Proteome of human iPSCs over five days of Neurogenin-3-induced neuronal differentiation (rows 1–89 of 2145)

A human induced pluripotent stem cell line was engineered to express the transcription factor Neurogenin-3 (NGN3) when doxycycline is added. Forced NGN3 expression drives the cells rapidly from pluripotency toward neurons. Whole cells were collected before induction and then every 24 hours for five days, and their proteomes were measured by label-free mass spectrometry.

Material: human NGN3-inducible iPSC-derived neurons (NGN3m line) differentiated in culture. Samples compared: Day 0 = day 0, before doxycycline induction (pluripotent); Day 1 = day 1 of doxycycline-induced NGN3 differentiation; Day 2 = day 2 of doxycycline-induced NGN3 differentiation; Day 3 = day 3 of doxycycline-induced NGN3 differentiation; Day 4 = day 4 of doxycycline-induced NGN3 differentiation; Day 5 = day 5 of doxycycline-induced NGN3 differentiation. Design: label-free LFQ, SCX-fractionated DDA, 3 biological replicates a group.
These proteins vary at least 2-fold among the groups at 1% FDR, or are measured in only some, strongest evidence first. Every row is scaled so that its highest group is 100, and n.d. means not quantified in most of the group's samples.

NEFM (Neurofilament medium polypeptide) [P07197]: Day 0 = <1, Day 1 = 8, Day 2 = 16, Day 3 = 22, Day 4 = 53, Day 5 = 100; TAGLN3 (Transgelin-3) [Q9UI15]: Day 0 = <1, Day 1 = 2, Day 2 = 8, Day 3 = 18, Day 4 = 67, Day 5 = 100; MVP (Major vault protein) [Q14764]: Day 0 = n.d., Day 1 = <1, Day 2 = 10, Day 3 = 34, Day 4 = 93, Day 5 = 100; INA (Alpha-internexin) [Q16352]: Day 0 = n.d., Day 1 = n.d., Day 2 = <1, Day 3 = 3, Day 4 = 34, Day 5 = 100; ELAVL2 (ELAV-like protein) [A0A0A0MRX1]: Day 0 = 2, Day 1 = 2, Day 2 = 5, Day 3 = 18, Day 4 = 60, Day 5 = 100; ALCAM (CD166 antigen) [Q13740]: Day 0 = 4, Day 1 = 1, Day 2 = n.d., Day 3 = <1, Day 4 = 4, Day 5 = 100; EPB41L3 (Erythrocyte membrane protein band 4.1 like 3) [A0A0A0MRA8]: Day 0 = 1, Day 1 = 2, Day 2 = 5, Day 3 = 15, Day 4 = 48, Day 5 = 100; L1CAM (Neural cell adhesion molecule L1) [P32004]: Day 0 = <1, Day 1 = n.d., Day 2 = 2, Day 3 = 8, Day 4 = 28, Day 5 = 100; ANK2 (Ankyrin-2) [Q01484]: Day 0 = 6, Day 1 = 4, Day 2 = 3, Day 3 = 5, Day 4 = 37, Day 5 = 100; DPYSL4 (Dihydropyrimidinase-related protein 4) [O14531]: Day 0 = 1, Day 1 = 2, Day 2 = 9, Day 3 = 25, Day 4 = 65, Day 5 = 100; CRAT (Carnitine O-acetyltransferase) [P43155]: Day 0 = n.d., Day 1 = 1, Day 2 = 8, Day 3 = 18, Day 4 = 49, Day 5 = 100; PLOD2 (Procollagen-lysine,2-oxoglutarate 5-dioxygenase 2) [O00469]: Day 0 = 2, Day 1 = 28, Day 2 = 51, Day 3 = 100, Day 4 = 82, Day 5 = 63; MAP1A (Microtubule-associated protein 1A) [P78559]: Day 0 = 2, Day 1 = 19, Day 2 = 75, Day 3 = 84, Day 4 = 96, Day 5 = 100; PRPH (Peripherin) [P41219]: Day 0 = <1, Day 1 = <1, Day 2 = 3, Day 3 = 5, Day 4 = 31, Day 5 = 100; AHNAK (Neuroblast differentiation-associated protein AHNAK) [Q09666]: Day 0 = 6, Day 1 = 1, Day 2 = 41, Day 3 = 100, Day 4 = 55, Day 5 = 27; NEO1 (Neogenin) [Q92859]: Day 0 = 2, Day 1 = 1, Day 2 = 9, Day 3 = 25, Day 4 = 57, Day 5 = 100; CENPF (Centromere protein F) [P49454]: Day 0 = 51, Day 1 = 43, Day 2 = 100, Day 3 = 37, Day 4 = 5, Day 5 = 1; SNCG (Gamma-synuclein) [O76070]: Day 0 = 3, Day 1 = 4, Day 2 = 4, Day 3 = 4, Day 4 = 33, Day 5 = 100; FLNC (Filamin-C) [Q14315]: Day 0 = 7, Day 1 = 27, Day 2 = 77, Day 3 = 100, Day 4 = 94, Day 5 = 86; PDCD4 (Programmed cell death protein 4) [Q53EL6]: Day 0 = 4, Day 1 = 11, Day 2 = 69, Day 3 = 100, Day 4 = 52, Day 5 = 39; CDH2 (Cadherin-2) [P19022]: Day 0 = 3, Day 1 = 7, Day 2 = 9, Day 3 = 17, Day 4 = 42, Day 5 = 100; GATM (Glycine amidinotransferase, mitochondrial) [P50440]: Day 0 = 2, Day 1 = 16, Day 2 = 61, Day 3 = 76, Day 4 = 61, Day 5 = 100; GNG2 (Guanine nucleotide-binding protein G(I)/G(S)/G(O) subunit gamma-2) [P59768]: Day 0 = 12, Day 1 = 7, Day 2 = 5, Day 3 = 3, Day 4 = 24, Day 5 = 100; SPTBN2 (Spectrin beta chain, non-erythrocytic 2) [O15020]: Day 0 = 2, Day 1 = 5, Day 2 = 20, Day 3 = 37, Day 4 = 53, Day 5 = 100; GAP43 (Neuromodulin) [P17677]: Day 0 = 3, Day 1 = 5, Day 2 = 14, Day 3 = 12, Day 4 = 31, Day 5 = 100; TUBB3 (Tubulin beta-3 chain) [Q13509]: Day 0 = 5, Day 1 = 10, Day 2 = 21, Day 3 = 37, Day 4 = 70, Day 5 = 100.
DLGAP5 (Disks large-associated protein 5) [Q15398]: Day 0 = 100, Day 1 = 84, Day 2 = 61, Day 3 = 34, Day 4 = 7, Day 5 = 3; PODXL (Podocalyxin) [O00592]: Day 0 = 100, Day 1 = 28, Day 2 = 10, Day 3 = 6, Day 4 = 10, Day 5 = 4; MAP1B (Microtubule-associated protein 1B) [P46821]: Day 0 = 7, Day 1 = 11, Day 2 = 26, Day 3 = 48, Day 4 = 76, Day 5 = 100; ELAVL3 (ELAV-like protein 3) [Q14576]: Day 0 = n.d., Day 1 = 4, Day 2 = 11, Day 3 = 20, Day 4 = 56, Day 5 = 100; HOMER3 (Homer protein homolog 3) [Q9NSC5]: Day 0 = 2, Day 1 = n.d., Day 2 = 21, Day 3 = 49, Day 4 = 74, Day 5 = 100; NEFL (Neurofilament light polypeptide) [P07196]: Day 0 = n.d., Day 1 = 6, Day 2 = 18, Day 3 = 25, Day 4 = 53, Day 5 = 100; L1TD1 (LINE-1 type transposase domain-containing protein 1) [Q5T7N2]: Day 0 = 100, Day 1 = 46, Day 2 = 13, Day 3 = 7, Day 4 = 10, Day 5 = 8; TAGLN (Transgelin) [Q01995]: Day 0 = 100, Day 1 = 81, Day 2 = 26, Day 3 = 14, Day 4 = 12, Day 5 = 5; DPYSL5 (Dihydropyrimidinase-related protein 5) [Q9BPU6]: Day 0 = 2, Day 1 = 7, Day 2 = 16, Day 3 = 26, Day 4 = 47, Day 5 = 100; P2RX3 (P2X purinoceptor 3) [P56373]: Day 0 = n.d., Day 1 = n.d., Day 2 = n.d., Day 3 = <1, Day 4 = 20, Day 5 = 100; KIF22 (Kinesin-like protein KIF22) [Q14807]: Day 0 = 70, Day 1 = 90, Day 2 = 100, Day 3 = 76, Day 4 = 15, Day 5 = 4; EBF3 (Transcription factor COE3) [Q9H4W6]: Day 0 = n.d., Day 1 = n.d., Day 2 = 2, Day 3 = 15, Day 4 = 73, Day 5 = 100; DNMT3B (DNA (cytosine-5)-methyltransferase 3B) [Q9UBC3]: Day 0 = 100, Day 1 = 22, Day 2 = 9, Day 3 = 7, Day 4 = 10, Day 5 = 7; CADM1 (Cell adhesion molecule 1) [Q9BY67]: Day 0 = n.d., Day 1 = n.d., Day 2 = 2, Day 3 = 10, Day 4 = 33, Day 5 = 100; SKA3 (Spindle and kinetochore-associated protein 3) [Q8IX90]: Day 0 = 100, Day 1 = 75, Day 2 = 56, Day 3 = 33, Day 4 = 16, Day 5 = 4; CNN2 (Calponin-2) [Q99439]: Day 0 = 100, Day 1 = 77, Day 2 = 40, Day 3 = 22, Day 4 = 16, Day 5 = 8; ACSF2 (Medium-chain acyl-CoA ligase ACSF2, mitochondrial) [Q96CM8]: Day 0 = 6, Day 1 = 15, Day 2 = 53, Day 3 = 83, Day 4 = 81, Day 5 = 100; DST (Dystonin) [Q03001]: Day 0 = 8, Day 1 = 7, Day 2 = 7, Day 3 = 13, Day 4 = 38, Day 5 = 100; CCDC88A (Girdin) [Q3V6T2]: Day 0 = 5, Day 1 = 8, Day 2 = 11, Day 3 = 23, Day 4 = 50, Day 5 = 100; BASP1 (Brain acid soluble protein 1) [P80723]: Day 0 = 6, Day 1 = 18, Day 2 = 27, Day 3 = 33, Day 4 = 58, Day 5 = 100; COL6A1 (Collagen alpha-1(VI) chain) [P12109]: Day 0 = 6, Day 1 = 48, Day 2 = 100, Day 3 = 69, Day 4 = 43, Day 5 = 65; JUP (Junction plakoglobin) [P14923]: Day 0 = 38, Day 1 = 13, Day 2 = 8, Day 3 = 12, Day 4 = 40, Day 5 = 100; GNS (N-acetylglucosamine-6-sulfatase) [P15586]: Day 0 = 9, Day 1 = 11, Day 2 = 25, Day 3 = 50, Day 4 = 85, Day 5 = 100; PALM (Paralemmin-1) [O75781]: Day 0 = n.d., Day 1 = n.d., Day 2 = n.d., Day 3 = 5, Day 4 = 39, Day 5 = 100; KIF15 (Kinesin-like protein KIF15) [Q9NS87]: Day 0 = 65, Day 1 = 95, Day 2 = 100, Day 3 = 56, Day 4 = 31, Day 5 = 6; HELLS (Lymphoid-specific helicase) [Q9NRZ9]: Day 0 = 100, Day 1 = 81, Day 2 = 62, Day 3 = 49, Day 4 = 19, Day 5 = 6.
EPCAM (Epithelial cell adhesion molecule) [P16422]: Day 0 = 100, Day 1 = 29, Day 2 = 8, Day 3 = 3, Day 4 = 5, Day 5 = n.d.; FLNA (Filamin-A) [P21333]: Day 0 = 82, Day 1 = 100, Day 2 = 44, Day 3 = 19, Day 4 = 19, Day 5 = 11; TP53I11 (Tumor protein p53-inducible protein 11) [E9PIK4]: Day 0 = 6, Day 1 = 27, Day 2 = 60, Day 3 = 70, Day 4 = 100, Day 5 = 90; TACC3 (Transforming acidic coiled-coil-containing protein 3) [Q9Y6A5]: Day 0 = 100, Day 1 = 77, Day 2 = 56, Day 3 = 25, Day 4 = 4, Day 5 = n.d.; WDHD1 (WD repeat and HMG-box DNA-binding protein 1) [O75717]: Day 0 = 82, Day 1 = 100, Day 2 = 75, Day 3 = 64, Day 4 = 34, Day 5 = 8; ITGA6 (Integrin alpha-6) [P23229]: Day 0 = 100, Day 1 = 34, Day 2 = 4, Day 3 = n.d., Day 4 = n.d., Day 5 = n.d.; DCX (Doublecortin) [A0A1B0GWD1]: Day 0 = n.d., Day 1 = 9, Day 2 = 13, Day 3 = 24, Day 4 = 62, Day 5 = 100; MAPK8IP3 (C-Jun-amino-terminal kinase-interacting protein 3) [Q9UPT6]: Day 0 = n.d., Day 1 = n.d., Day 2 = 2, Day 3 = 3, Day 4 = 41, Day 5 = 100; STXBP1 (Syntaxin-binding protein 1) [P61764]: Day 0 = 8, Day 1 = 26, Day 2 = 37, Day 3 = 54, Day 4 = 69, Day 5 = 100; STX1B (Syntaxin-1B) [P61266]: Day 0 = n.d., Day 1 = n.d., Day 2 = 3, Day 3 = 10, Day 4 = 27, Day 5 = 100; ITGA7 (Integrin alpha-7) [Q13683]: Day 0 = n.d., Day 1 = 5, Day 2 = 26, Day 3 = 31, Day 4 = 58, Day 5 = 100; RGS10 (Regulator of G-protein signaling 10) [O43665]: Day 0 = 5, Day 1 = 7, Day 2 = 19, Day 3 = 49, Day 4 = 85, Day 5 = 100; UNC45B (Protein unc-45 homolog B) [Q8IWX7]: Day 0 = n.d., Day 1 = n.d., Day 2 = 4, Day 3 = 88, Day 4 = 100, Day 5 = 63; SLC25A22 (Mitochondrial glutamate carrier 1) [Q9H936]: Day 0 = 7, Day 1 = 6, Day 2 = 17, Day 3 = 37, Day 4 = 45, Day 5 = 100; PPP1R17 (Protein phosphatase 1 regulatory subunit 17) [O96001]: Day 0 = n.d., Day 1 = n.d., Day 2 = 6, Day 3 = 33, Day 4 = 100, Day 5 = 52; BCAM (Basal cell adhesion molecule) [P50895]: Day 0 = 37, Day 1 = 22, Day 2 = 7, Day 3 = 5, Day 4 = 38, Day 5 = 100; ACTL8 (Actin-like protein 8) [Q9H568]: Day 0 = 5, Day 1 = 13, Day 2 = 42, Day 3 = 100, Day 4 = 78, Day 5 = 53; PLS3 (Plastin-3) [P13797]: Day 0 = 100, Day 1 = 93, Day 2 = 50, Day 3 = 31, Day 4 = 23, Day 5 = 10; GYS1 (Glycogen [starch] synthase, muscle) [P13807]: Day 0 = 12, Day 1 = 9, Day 2 = 25, Day 3 = 54, Day 4 = 97, Day 5 = 100; BUB1B (Mitotic checkpoint serine/threonine-protein kinase BUB1 beta) [O60566]: Day 0 = 100, Day 1 = 48, Day 2 = 37, Day 3 = 25, Day 4 = 8, Day 5 = 4; AGRN (Agrin) [O00468]: Day 0 = 8, Day 1 = n.d., Day 2 = 5, Day 3 = 8, Day 4 = 32, Day 5 = 100; ANLN (Anillin) [Q9NQW6]: Day 0 = 18, Day 1 = 100, Day 2 = 41, Day 3 = 16, Day 4 = 4, Day 5 = 2; NGFR (Tumor necrosis factor receptor superfamily member 16) [P08138]: Day 0 = n.d., Day 1 = 3, Day 2 = 24, Day 3 = 41, Day 4 = 52, Day 5 = 100; KIF5A (Kinesin heavy chain isoform 5A) [Q12840]: Day 0 = 12, Day 1 = 7, Day 2 = 5, Day 3 = 5, Day 4 = 80, Day 5 = 100; CGN (Cingulin) [Q9P2M7]: Day 0 = 100, Day 1 = 44, Day 2 = 15, Day 3 = 5, Day 4 = 4, Day 5 = n.d.; MKI67 (Proliferation marker protein Ki-67) [P46013]: Day 0 = 71, Day 1 = 93, Day 2 = 100, Day 3 = 74, Day 4 = 28, Day 5 = 10.
CDH1 (Cadherin-1) [P12830]: Day 0 = 100, Day 1 = 17, Day 2 = 18, Day 3 = 10, Day 4 = 10, Day 5 = 7; ATP2B4 (Plasma membrane calcium-transporting ATPase 4) [P23634]: Day 0 = 11, Day 1 = 8, Day 2 = 14, Day 3 = 25, Day 4 = 47, Day 5 = 100; PTPRD (Receptor-type tyrosine-protein phosphatase delta) [P23468]: Day 0 = 10, Day 1 = 6, Day 2 = 7, Day 3 = 18, Day 4 = 30, Day 5 = 100; SACS (Sacsin) [Q9NZJ4]: Day 0 = 5, Day 1 = 5, Day 2 = 8, Day 3 = 40, Day 4 = 69, Day 5 = 100; SALL2 (Sal-like protein 2) [F5H433]: Day 0 = 100, Day 1 = 32, Day 2 = 17, Day 3 = 9, Day 4 = 12, Day 5 = 9; EDIL3 (EGF-like repeat and discoidin I-like domain-containing protein 3) [O43854]: Day 0 = 5, Day 1 = 6, Day 2 = 7, Day 3 = 11, Day 4 = 27, Day 5 = 100; FMNL2 (Formin-like protein 2) [Q96PY5]: Day 0 = 8, Day 1 = 20, Day 2 = 27, Day 3 = 38, Day 4 = 69, Day 5 = 100; CKB (Creatine kinase B-type) [P12277]: Day 0 = 13, Day 1 = 15, Day 2 = 25, Day 3 = 45, Day 4 = 72, Day 5 = 100; GPRIN3 (G protein-regulated inducer of neurite outgrowth 3) [Q6ZVF9]: Day 0 = n.d., Day 1 = n.d., Day 2 = 6, Day 3 = 30, Day 4 = 80, Day 5 = 100; NEDD4L (E3 ubiquitin-protein ligase NEDD4-like) [A0A1B0GVY1]: Day 0 = 9, Day 1 = 28, Day 2 = 50, Day 3 = 70, Day 4 = 100, Day 5 = 83; TTK (Dual specificity protein kinase TTK) [P33981]: Day 0 = 100, Day 1 = 63, Day 2 = 56, Day 3 = 25, Day 4 = 7, Day 5 = n.d..

Neuronal cytoskeletal and RNA-binding proteins such as NEFM, INA, PRPH, TUBB3, GAP43, ELAVL2 and ELAVL3 rise over the time course and peak at day 5, in line with axon growth in the new neurons. The stem-cell surface protein PODXL and the mitotic spindle protein DLGAP5 are highest at day 0, and CENPF drops to low levels by days 4–5, fitting the exit from proliferation. Day 5 cells are early, forcibly programmed neurons rather than mature neurons. The three replicates per day are repeat differentiations of one clonal line derived from a single donor, not independent individuals.